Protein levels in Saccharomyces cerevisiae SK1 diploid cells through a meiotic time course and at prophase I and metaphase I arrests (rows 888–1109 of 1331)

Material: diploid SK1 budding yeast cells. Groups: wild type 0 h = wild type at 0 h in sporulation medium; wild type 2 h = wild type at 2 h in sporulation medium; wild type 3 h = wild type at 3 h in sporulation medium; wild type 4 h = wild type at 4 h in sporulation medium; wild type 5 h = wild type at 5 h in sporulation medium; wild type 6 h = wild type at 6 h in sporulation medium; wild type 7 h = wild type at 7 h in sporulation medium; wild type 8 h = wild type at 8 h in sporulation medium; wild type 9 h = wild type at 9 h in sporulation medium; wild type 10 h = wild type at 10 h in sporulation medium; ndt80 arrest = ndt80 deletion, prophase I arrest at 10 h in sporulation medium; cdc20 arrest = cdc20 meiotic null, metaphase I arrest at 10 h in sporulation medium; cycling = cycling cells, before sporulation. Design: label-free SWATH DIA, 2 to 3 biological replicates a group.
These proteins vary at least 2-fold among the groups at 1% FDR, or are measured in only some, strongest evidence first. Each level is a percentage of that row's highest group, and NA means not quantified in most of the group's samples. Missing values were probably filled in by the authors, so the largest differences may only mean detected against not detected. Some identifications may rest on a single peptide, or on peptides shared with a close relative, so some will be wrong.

id	accession	description	wild type 0 h	wild type 2 h	wild type 3 h	wild type 4 h	wild type 5 h	wild type 6 h	wild type 7 h	wild type 8 h	wild type 9 h	wild type 10 h	ndt80 arrest	cdc20 arrest	cycling
MAK11	P20484	Protein MAK11	35	42	42	53	39	47	58	39	47	57	51	55	100
NSA2	P40078	Ribosome biogenesis protein NSA2	26	28	28	39	26	21	22	24	28	26	28	21	100
c("YEL070W	c("YEL070W		100	74	65	55	54	49	47	42	41	40	47	35	31
HST2	P53686	NAD-dependent protein deacetylase HST2	46	41	51	55	77	83	87	100	97	93	94	89	44
MRP1	P10662	Small ribosomal subunit protein mS43	100	89	78	75	82	71	64	57	52	54	66	45	76
ESF1	Q06344	Pre-rRNA-processing protein ESF1	36	42	44	42	49	23	29	27	27	24	36	31	100
YCR043C	P25361	Uncharacterized protein YCR043C	54	71	59	56	67	57	58	43	33	34	53	38	100
SSN3	P39073	Meiotic mRNA stability protein kinase SSN3	45	50	45	47	42	43	40	45	38	39	33	37	100
RED1	P14291	Protein RED1	39	31	38	50	42	32	84	30	33	36	100	28	35
c("YHR092C	c("YHR092C		52	60	66	81	79	81	82	75	77	82	100	93	45
VTI1	Q04338	t-SNARE VTI1	50	51	64	70	71	73	66	76	89	95	71	100	56
RSM28	Q03430	Small ribosomal subunit protein mS46	100	91	58	58	49	55	51	49	44	46	51	44	89
YBR053C	P38235	Uncharacterized protein YBR053C	86	83	86	88	90	99	97	84	84	93	95	100	48
MIX14	Q04341	Mitochondrial intermembrane space cysteine motif-containing protein MIX14	100	75	78	68	74	60	53	60	55	63	60	50	35
ERV1	P27882	Mitochondrial FAD-linked sulfhydryl oxidase ERV1	80	80	78	75	100	80	77	77	71	57	73	58	37
UNDEF_SK1_1284-2135	UNDEF_SK1_1284-2135		54	57	66	68	63	73	75	75	73	72	67	100	45
MSS116	P15424	ATP-dependent RNA helicase MSS116, mitochondrial	76	74	72	67	61	63	54	57	55	50	59	55	100
PGA3	Q12746	Plasma membrane-associated coenzyme Q6 reductase PGA3	49	53	52	49	47	49	50	51	55	48	52	45	100
MRPL33	P20084	Large ribosomal subunit protein uL30m	100	85	76	78	70	67	55	55	57	60	61	45	72
ATG27	P46989	Autophagy-related protein 27	42	56	60	59	66	73	69	74	80	90	80	100	46
ARG8	P18544	Acetylornithine aminotransferase, mitochondrial	47	52	46	53	56	42	39	46	50	50	60	47	100
YDJ1	P25491	Mitochondrial protein import protein MAS5	48	51	50	49	53	59	67	67	68	67	75	70	100
KRE2	P27809	Glycolipid 2-alpha-mannosyltransferase	52	51	47	54	50	51	48	38	42	36	46	40	100
GRX2	P17695	Glutaredoxin-2	100	98	81	84	86	75	76	86	80	88	76	69	38
SPC29	P33419	Spindle pole component 29	38	43	39	41	38	50	79	72	81	62	49	100	34
GPT2	P36148	Glycerol-3-phosphate O-acyltransferase 2	49	75	64	73	69	81	61	75	47	45	81	100	29
RPL17A	P05740	Large ribosomal subunit protein uL22A	67	65	56	69	54	54	49	44	40	47	50	53	100
ARX1	Q03862	Probable metalloprotease ARX1	53	56	48	50	45	48	43	49	46	45	46	43	100
CMC2	Q3E7A4	COX assembly mitochondrial protein 2	100	79	55	51	59	52	47	50	41	45	54	39	27
c("YAL062W	c("YAL062W		23	29	37	45	55	60	63	68	61	62	32	33	100
SDH4	P37298	Succinate dehydrogenase [ubiquinone] cytochrome b small subunit, mitochondrial	88	82	100	75	57	59	72	74	73	81	79	77	22
MIA40	P36046	Mitochondrial intermembrane space import and assembly protein 40	98	91	92	89	100	89	86	89	83	82	93	77	49
c("YDR218C	c("YDR218C		24	19	27	24	26	19	20	61	78	92	20	100	18
ADD37	Q03233	Alpha1-proteinase inhibitor-degradation deficient protein 37	34	29	33	33	38	43	40	49	44	40	29	100	41
CPA2	P03965	Carbamoyl phosphate synthase arginine-specific large chain	36	51	56	59	54	53	52	48	46	43	48	47	100
PRP5	P21372	Pre-mRNA-processing ATP-dependent RNA helicase PRP5	100	95	92	87	96	90	71	76	66	75	87	64	49
YKL187C	P34231	Uncharacterized protein YKL187C	100	99	84	77	64	66	62	60	67	84	64	78	30
MLC2	Q06580	Myosin light chain 2	69	43	49	48	46	47	44	33	36	31	41	37	100
YAH1	Q12184	Adrenodoxin homolog, mitochondrial	91	74	66	65	67	54	49	55	48	55	60	44	100
CTR3	Q06686	Copper transport protein CTR3	100	63	47	37	26	21	16	13	13	13	36	24	28
PCT1	P13259	Choline-phosphate cytidylyltransferase	47	42	52	47	49	42	50	72	87	100	44	100	70
IRR1	P40541	Cohesin subunit SCC3	31	31	29	41	43	57	59	64	70	48	76	100	49
c("YML106W	c("YML106W		56	43	44	44	41	49	43	39	39	40	38	42	100
YGR054W	P53235	Eukaryotic translation initiation factor 2A	65	66	59	65	57	55	59	51	49	48	53	58	100
APT1	P49435	Adenine phosphoribosyltransferase 1	66	61	52	54	52	52	50	48	50	52	51	47	100
c("YDL066W	c("YDL066W		63	66	100	53	47	53	63	61	68	59	59	63	13
DIT1	P21623	Spore wall maturation protein DIT1	32	40	35	41	31	32	28	35	100	96	34	29	38
c("YOR226C	c("YOR226C		79	83	96	92	100	83	60	63	53	56	97	45	43
SAE3	P89114	Pachytene arrest protein SAE3	44	44	46	47	79	91	82	76	53	58	100	45	42
c("YMR169C	c("YMR169C		78	89	87	83	85	85	88	90	89	82	100	97	31
FYV7	Q12247	rRNA-processing protein FYV7	49	52	53	48	46	47	46	49	58	53	48	43	100
POT1	P27796	3-ketoacyl-CoA thiolase, peroxisomal	41	62	71	72	82	81	85	96	97	100	94	93	43
MRS4	P23500	Mitochondrial RNA-splicing protein MRS4	100	91	63	71	50	51	48	41	37	39	51	41	38
FRA1	Q07825	Putative Xaa-Pro aminopeptidase FRA1	59	62	63	67	67	68	71	75	100	90	61	69	46
NIP7	Q08962	60S ribosome subunit biogenesis protein NIP7	51	53	51	55	54	51	50	42	44	48	49	47	100
LSO2	Q3E772	Protein LSO2	47	46	50	48	53	52	49	46	49	56	47	50	100
VID30	P53076	GID complex subunit 1	58	68	63	68	67	73	79	74	76	74	75	100	40
ANP1	P32629	Mannan polymerase II complex ANP1 subunit	75	75	85	75	71	77	68	54	54	50	65	48	100
RCL1	Q08096	rRNA processing protein RCL1	33	48	35	42	32	35	27	29	34	34	43	34	100
YNL208W	P40159	Uncharacterized protein YNL208W	100	90	82	81	92	88	80	95	79	92	82	72	33
ATG23	Q06671	Autophagy-related protein 23	48	52	47	50	46	46	40	37	38	39	44	40	100
ADR1	P07248	Regulatory protein ADR1	100	79	94	39	45	41	48	32	33	43	45	34	32
NOP9	P47077	Nucleolar protein 9	36	23	28	36	43	36	30	36	20	24	36	52	100
RDI1	Q12434	Rho GDP-dissociation inhibitor	73	74	72	85	93	83	90	91	89	100	87	81	49
MRPL28	P36527	Large ribosomal subunit protein mL40	100	87	84	77	68	66	57	55	49	47	62	57	85
PEX30	Q06169	Peroxisomal membrane protein PEX30	36	36	43	44	45	61	43	55	60	57	48	100	33
COX12	Q01519	Cytochrome c oxidase subunit 12, mitochondrial	90	100	74	61	66	57	45	63	52	67	47	38	32
FPR4	Q06205	FK506-binding protein 4	46	52	52	48	55	44	40	41	39	44	52	38	100
c("YHR047C	c("YHR047C		51	58	57	60	58	65	77	77	70	89	71	100	48
NFU1	P32860	NifU-like protein, mitochondrial	62	55	55	55	52	55	54	51	54	50	54	45	100
WRS1	Q12109	Tryptophan--tRNA ligase, cytoplasmic	49	47	41	42	43	41	42	42	39	37	37	37	100
PCK1	P10963	Phosphoenolpyruvate carboxykinase (ATP)	100	98	96	96	90	95	91	81	76	80	96	90	43
RPP2B	P02400	Large ribosomal subunit protein P2B	80	75	59	57	58	57	49	59	46	48	51	37	100
MRPL20	P22354	Large ribosomal subunit protein mL58	100	85	85	77	68	52	58	55	47	47	49	46	94
NMA111	P53920	Pro-apoptotic serine protease NMA111	41	47	46	43	46	49	46	48	47	44	50	51	100
RRP7	P25368	Ribosomal RNA-processing protein 7	42	42	56	59	44	40	35	35	45	36	42	43	100
TRM82	Q03774	tRNA (guanine-N(7)-)-methyltransferase non-catalytic subunit TRM82	51	50	45	49	53	49	41	43	47	43	47	39	100
GSH1	P32477	Glutamate--cysteine ligase	77	42	49	45	43	50	40	35	47	43	44	40	100
RMT2	Q03305	Protein arginine N-methyltransferase 2	54	52	48	47	40	48	46	38	32	31	45	29	100
c("YDR341C	c("YDR341C		53	54	48	53	48	50	45	40	39	40	43	45	100
SPE2	P21182	S-adenosylmethionine decarboxylase proenzyme	18	20	24	25	15	17	21	23	29	24	21	17	100
UBP3	Q01477	Ubiquitin carboxyl-terminal hydrolase 3	59	57	56	58	56	58	59	54	56	49	57	56	100
EMP70	P32802	Transmembrane 9 superfamily member 1	39	34	42	36	32	35	32	30	38	39	32	38	100
TUM1	Q08686	Thiosulfate sulfurtransferase TUM1	54	50	58	59	65	64	69	86	94	100	70	96	48
YHR033W	P38690	Uncharacterized protein YHR033W	100	40	37	42	44	63	61	66	83	80	72	85	39
GDH1	P07262	NADP-specific glutamate dehydrogenase 1	27	29	35	41	50	55	57	57	50	49	29	30	100
DNM1	P54861	Dynamin-related protein DNM1	100	90	83	86	79	82	83	79	79	76	83	85	50
ECT1	P33412	Ethanolamine-phosphate cytidylyltransferase	47	28	34	37	30	28	25	38	34	34	31	40	100
RPC82	P32349	DNA-directed RNA polymerase III subunit RPC3	42	41	42	48	39	43	52	35	42	41	45	57	100
YLR225C	Q05948	Uncharacterized SVF1-like protein YLR225C	44	52	63	51	64	72	82	76	89	94	72	100	47
c("YEL034W	c("YEL034W		93	83	100	87	95	90	83	93	76	75	92	63	40
HSP26	P15992	Heat shock protein 26	72	72	76	75	91	72	75	87	94	100	55	64	39
PBP2	P38151	PAB1-binding protein 2	41	40	45	48	49	46	77	64	63	80	52	100	40
c("YDR500C	c("YDR500C		43	66	60	54	52	43	52	45	36	36	53	61	100
DDP1	Q99321	Diphosphoinositol polyphosphate phosphohydrolase DDP1	56	58	61	62	79	78	73	90	88	100	78	86	44
YNL320W	P42840	Uncharacterized membrane protein YNL320W	38	33	32	39	57	50	66	96	34	21	55	100	44
SSU72	P53538	RNA polymerase II subunit A C-terminal domain phosphatase SSU72	51	44	66	49	50	77	74	83	100	88	77	91	35
RPB5	P20434	DNA-directed RNA polymerases I, II, and III subunit RPABC1	41	37	39	39	37	39	38	47	40	41	41	44	100
FCF2	Q12035	rRNA-processing protein FCF2	48	29	26	32	31	41	31	26	29	28	49	32	100
TDA10	P42938	Probable ATP-dependent kinase TDA10	80	83	89	90	84	100	89	87	99	87	85	81	45
GPM2	Q12008	Phosphoglycerate mutase 2	100	88	83	74	70	75	73	83	88	79	69	71	42
SUM1	P46676	Suppressor of mar1-1 protein	41	34	47	34	28	35	28	33	28	47	26	45	100
RSM7	P47150	Small ribosomal subunit protein uS7m	100	86	72	73	70	61	62	57	59	55	61	48	83
c("YDR035W	c("YDR035W		29	22	39	32	30	37	27	23	50	36	34	29	100
EFB1	P32471	Elongation factor 1-beta	68	65	59	58	59	55	49	55	50	61	49	40	100
YCL021W-A	Q96VH3	Putative uncharacterized protein YCL021W-A	46	42	50	43	46	41	51	61	66	71	40	100	37
NMD5	P46970	Nonsense-mediated mRNA decay protein 5	31	39	33	35	30	31	27	35	39	36	32	28	100
DPH1	P40487	2-(3-amino-3-carboxypropyl)histidine synthase subunit 1	43	45	42	41	37	40	33	40	44	47	46	37	100
MXR1	P40029	Peptide methionine sulfoxide reductase	49	54	54	56	65	66	69	80	87	100	65	77	47
DIP5	P53388	Dicarboxylic amino acid permease	42	80	89	100	90	74	67	46	48	50	43	38	97
ALE1	Q08548	Lysophospholipid acyltransferase	48	41	45	43	50	51	55	52	53	72	40	100	40
RPO41	P13433	DNA-directed RNA polymerase, mitochondrial	39	42	46	38	37	36	37	40	45	37	39	34	100
TIM9	O74700	Mitochondrial import inner membrane translocase subunit TIM9	100	100	77	69	71	56	46	60	56	67	47	40	64
YNL195C	P40168	Uncharacterized protein YNL195C	45	51	55	63	72	81	85	100	85	93	92	86	40
LSG1	P53145	Large subunit GTPase 1	40	41	54	48	40	33	39	35	50	43	37	43	100
c("YGR256W	c("YGR256W		63	63	59	57	54	53	54	50	50	55	55	60	100
MRPS18	P42847	Small ribosomal subunit protein uS11m	100	82	79	77	70	67	59	56	52	55	64	50	88
SNF6	P18888	Transcription regulatory protein SNF6	50	51	53	60	68	77	36	32	100	92	33	79	54
c("YNL185C	c("YNL185C		100	82	76	73	74	66	59	55	59	61	66	46	91
ERB1	Q04660	Ribosome biogenesis protein ERB1	53	52	58	55	55	58	62	57	49	51	53	50	100
YPR010C-A	A5Z2X5	UPF0495 protein YPR010C-A	100	92	76	69	78	64	56	62	56	55	48	44	38
TDA3	P38758	Putative oxidoreductase TDA3	91	65	91	87	86	99	94	67	62	100	89	87	30
MSP1	P28737	Outer mitochondrial transmembrane helix translocase	100	92	88	81	64	63	58	58	54	50	67	60	78
LEU4	P06208	2-isopropylmalate synthase	54	67	62	62	62	55	58	51	49	46	50	43	100
FMP16	Q12497	Protein FMP16, mitochondrial	24	49	71	58	54	61	41	46	77	100	43	37	24
TRM8	Q12009	tRNA (guanine-N(7)-)-methyltransferase	38	37	40	39	33	46	32	35	37	36	40	41	100
c("YNL302C	c("YNL302C		69	70	66	67	65	60	58	58	50	58	57	51	100
LAP3	Q01532	Cysteine proteinase 1, mitochondrial	74	81	82	85	87	93	90	91	100	99	90	98	49
HMX1	P32339	Heme-binding protein HMX1	100	77	62	53	53	57	49	54	53	46	53	55	43
SXM1	Q04175	Importin beta SMX1	55	47	43	47	47	48	38	48	44	48	50	40	100
c("YLR237W	c("YLR237W		43	44	48	44	41	42	43	49	54	48	44	39	100
YLR413W	Q06689	Cell membrane protein YLR413W	39	40	44	40	38	38	40	46	50	44	40	36	100
COX4	P04037	Cytochrome c oxidase subunit 4, mitochondrial	100	81	73	70	80	62	64	64	57	62	51	42	42
SBH2	P52871	Protein transport protein SBH2	49	59	60	56	53	54	62	47	43	48	50	58	100
RSM27	P53305	Small ribosomal subunit protein mS33	87	98	80	78	73	61	56	55	57	54	59	48	100
UIP4	Q08926	ULP1-interacting protein 4	45	70	70	86	83	100	95	96	74	71	85	78	52
MIX17	Q03667	Mitochondrial intermembrane space cysteine motif-containing protein MIX17	100	81	68	74	81	59	54	59	43	58	50	44	30
POM33	Q12164	Pore membrane protein of 33 kDa	66	67	75	76	53	74	58	51	66	51	65	100	30
NAR1	P23503	Cytosolic Fe-S cluster assembly factor NAR1	41	41	46	37	32	33	37	39	47	32	36	32	100
PDC1	P06169	Pyruvate decarboxylase isozyme 1	68	63	62	61	55	55	50	51	44	44	55	49	100
ALG9	P53868	Alpha-1,2-mannosyltransferase ALG9	50	58	55	57	54	60	68	66	75	83	57	100	59
APE3	P37302	Aminopeptidase Y	54	69	72	72	81	84	86	85	97	100	87	92	47
c("YDR418W	c("YDR418W		67	67	68	65	62	60	54	54	49	54	50	43	100
PRE8	P23639	Proteasome subunit alpha type-2	56	57	62	66	76	80	79	89	90	100	90	83	50
AIM24	P47127	Altered inheritance of mitochondria protein 24, mitochondrial	93	100	88	84	67	67	67	66	59	61	79	66	45
MRPL10	P36520	Large ribosomal subunit protein uL15m	98	100	78	80	75	64	64	52	49	50	56	47	70
GDH3	P39708	NADP-specific glutamate dehydrogenase 2	38	44	54	72	90	93	98	98	100	98	59	52	39
RPC19	P28000	DNA-directed RNA polymerases I and III subunit RPAC2	79	68	58	65	65	59	58	61	61	71	55	49	100
HTB2	P02294	Histone H2B.2	29	51	29	45	36	33	46	27	25	29	90	100	25
RPC10	P40422	DNA-directed RNA polymerases I, II, and III subunit RPABC4	68	60	59	56	63	56	53	55	54	58	49	47	100
AAD4/AAD6/AAD10	Q07747	Probable aryl-alcohol dehydrogenase AAD4	43	43	48	44	41	42	43	49	54	48	44	39	100
MTR4	P47047	ATP-dependent RNA helicase DOB1	44	48	44	44	44	45	42	41	42	43	47	42	100
RFA3	P26755	Replication factor A protein 3	49	62	68	69	73	81	82	90	91	100	78	77	51
ATG3	P40344	Autophagy-related protein 3	52	50	41	48	37	59	56	72	100	81	44	90	39
GCN3	P14741	Translation initiation factor eIF2B subunit alpha	41	44	37	44	34	36	31	37	43	32	37	32	100
c("YDR399W	c("YDR399W		92	87	97	84	99	91	97	100	90	87	99	75	46
MPP10	P47083	U3 small nucleolar RNA-associated protein MPP10	41	58	46	45	61	53	44	38	35	32	45	30	100
CNS1	P33313	Hsp70/Hsp90 co-chaperone CNS1	47	42	52	42	48	40	50	48	52	46	40	42	100
BNA4	P38169	Kynurenine 3-monooxygenase	72	79	86	83	69	91	82	75	66	72	78	100	47
PWP2	P25635	Periodic tryptophan protein 2	40	42	48	43	39	40	43	45	42	42	39	54	100
ACO1	P19414	Aconitate hydratase, mitochondrial	99	100	97	89	95	93	95	94	83	86	78	74	43
GRX8	Q05926	Glutaredoxin-8	100	90	85	71	83	75	74	76	91	84	66	60	42
STE11	P23561	Serine/threonine-protein kinase STE11	69	79	94	70	52	87	81	68	88	78	100	71	28
HXK2	P04807	Hexokinase-2	73	80	69	70	65	66	65	61	59	59	62	50	100
YVH1	Q02256	Tyrosine-protein phosphatase YVH1	62	57	50	51	50	49	46	52	54	48	47	49	100
YCR016W	P25617	Uncharacterized protein YCR016W	39	34	44	29	33	36	33	38	46	40	32	35	100
ELO1	P39540	Fatty acid elongase 1	76	100	87	87	74	91	83	76	74	70	78	85	38
HPM1	P40481	Histidine protein methyltransferase 1	57	60	49	44	51	50	55	47	49	45	57	42	100
c("YGR043C	c("YGR043C		93	88	83	92	90	99	100	92	87	90	84	93	42
c("YLR448W	c("YLR448W		82	88	81	75	59	61	53	48	45	50	63	56	100
GRX1	P25373	Glutaredoxin-1	100	94	89	89	95	86	83	92	78	90	76	64	42
c("YDR312W	c("YDR312W		24	38	35	24	34	29	44	37	31	26	43	58	100
OCT1	P35999	Mitochondrial intermediate peptidase	72	72	59	67	81	77	63	62	59	69	88	100	41
YJL133C-A	Q3E7A3	Uncharacterized protein YJL133C-A	55	96	100	75	64	54	44	48	51	46	47	42	56
RPP2A	P05319	Large ribosomal subunit protein P2A	81	74	68	62	60	61	51	61	47	55	51	42	100
CDC33	P07260	Eukaryotic translation initiation factor 4E	65	59	55	56	61	56	54	59	59	63	56	50	100
WWM1	P43582	WW domain-containing protein WWM1	37	33	40	36	30	31	28	37	33	37	25	25	100
ELP2	P42935	Elongator complex protein 2	50	50	53	48	47	43	47	48	52	50	47	48	100
c("YDL171C	c("YDL171C		77	78	74	65	54	60	61	48	45	46	57	50	100
HEM14	P40012	Protoporphyrinogen oxidase	48	42	76	43	39	66	70	84	100	72	80	82	26
ARG7	Q04728	Arginine biosynthesis bifunctional protein ArgJ, mitochondrial	40	71	73	56	64	59	70	53	57	71	56	45	100
AFG2	P32794	ATPase family gene 2 protein	49	45	42	44	36	47	43	42	44	59	40	45	100
FKS3	Q04952	1,3-beta-glucan synthase component FKS3	52	55	47	53	56	70	88	72	76	78	72	100	48
HTA1	P04911	Histone H2A.1	52	52	57	77	83	85	79	87	83	100	88	87	27
COX6	P00427	Cytochrome c oxidase subunit 6, mitochondrial	100	66	66	67	72	65	63	64	55	61	49	40	38
YBR071W	P38243	Uncharacterized protein YBR071W	25	32	23	34	32	29	73	66	32	60	28	100	23
CDC23	P16522	Anaphase-promoting complex subunit CDC23	32	32	36	32	35	33	32	49	29	45	28	100	31
UBC8	P28263	Ubiquitin-conjugating enzyme E2-24 kDa	82	77	79	89	85	95	86	94	90	90	100	75	47
MXR2	P25566	Peptide methionine sulfoxide reductase 2	58	59	43	40	63	50	43	47	61	53	100	69	29
CTS1	P29029	Endochitinase	70	74	68	64	57	60	51	46	35	39	46	51	100
MRPS35	P53292	Small ribosomal subunit protein mS45	100	90	80	72	61	57	57	54	50	51	56	51	78
TVP18	Q04767	Golgi apparatus membrane protein TVP18	34	30	47	28	28	34	52	62	70	65	48	100	20
PMC1	P38929	Calcium-transporting ATPase 2	66	77	71	76	67	86	76	76	81	98	76	100	48
c("YJL136C	c("YJL136C		76	78	67	57	54	50	45	52	41	53	40	36	100
NEO1	P40527	Phospholipid-transporting ATPase NEO1	48	51	64	48	42	50	39	57	45	73	53	100	47
YDR286C	Q05530	Glutaredoxin-like protein YDR286C	100	78	67	70	45	43	42	38	37	41	40	36	35
c("YKL091C	c("YKL091C		48	47	40	48	48	58	55	67	96	100	48	98	41
YOR020W-A	Q3E824	Uncharacterized protein YOR020W-A	100	89	82	74	69	71	60	71	67	74	65	60	29
YFH1	Q07540	Frataxin homolog, mitochondrial	100	76	64	63	61	57	46	59	55	57	47	46	90
HNT1	Q04344	Adenosine 5'-monophosphoramidase HNT1	57	56	54	62	75	78	80	90	89	100	81	75	47
HSM3	P38348	DNA mismatch repair protein HSM3	51	57	75	68	68	70	85	84	86	80	87	100	41
RHO1	P06780	GTP-binding protein RHO1	48	56	58	58	58	64	57	67	81	81	58	100	66
SWS2	P53937	Small ribosomal subunit protein uS13m	100	70	59	68	58	52	44	45	40	40	52	43	70
YDR476C	Q03362	Uncharacterized protein YDR476C	49	57	59	55	51	72	65	61	69	64	60	100	38
RPS26A	P39938	Small ribosomal subunit protein eS26A	24	32	27	25	35	27	35	21	19	20	30	27	100
LSB3	P43603	LAS seventeen-binding protein 3	75	85	88	86	100	88	75	82	84	71	87	83	40
NUP82	P40368	Nucleoporin NUP82	30	33	40	39	55	42	30	31	36	50	67	100	54
BPT1	P14772	Bile pigment transporter 1	42	57	56	66	64	76	80	69	80	93	68	100	54
RSM24	Q03976	Small ribosomal subunit protein mS35	100	82	76	74	71	62	62	62	60	50	61	49	80
c("YLR264W	c("YLR264W		100	81	67	65	67	65	53	56	49	54	51	39	99
TSR1	Q07381	Ribosome biogenesis protein TSR1	61	60	55	59	57	55	59	58	59	61	59	49	100
RSM10	Q03201	Small ribosomal subunit protein uS10m	100	85	76	65	66	58	56	53	60	59	54	41	69
CCA1	P21269	CCA tRNA nucleotidyltransferase, mitochondrial	60	56	53	53	54	51	40	54	50	55	49	67	100
TCB2	P48231	Tricalbin-2	36	49	41	36	39	36	31	42	36	43	43	32	100
CPR1	P14832	Peptidyl-prolyl cis-trans isomerase	78	81	85	86	95	84	90	96	87	100	88	67	40
COX17	Q12287	Cytochrome c oxidase copper chaperone	90	100	75	66	66	63	43	53	50	56	48	38	34
MRPL31	P14063	Large ribosomal subunit protein mL60	91	100	90	82	60	64	55	56	49	49	66	56	81
SBH1	P52870	Protein transport protein SBH1	46	53	41	51	54	47	58	50	50	48	40	70	100
UTP21	Q06078	U3 small nucleolar RNA-associated protein 21	46	48	63	45	43	39	42	46	49	39	42	44	100
USA1	Q03714	U1 SNP1-associating protein 1	71	48	65	72	76	66	57	63	48	55	57	49	100
SDH5	Q08230	Succinate dehydrogenase assembly factor 2, mitochondrial	100	96	78	83	87	71	76	83	71	70	87	71	40
VBA4	Q04602	Vacuolar basic amino acid transporter 4	50	39	59	42	50	44	40	34	36	39	37	55	100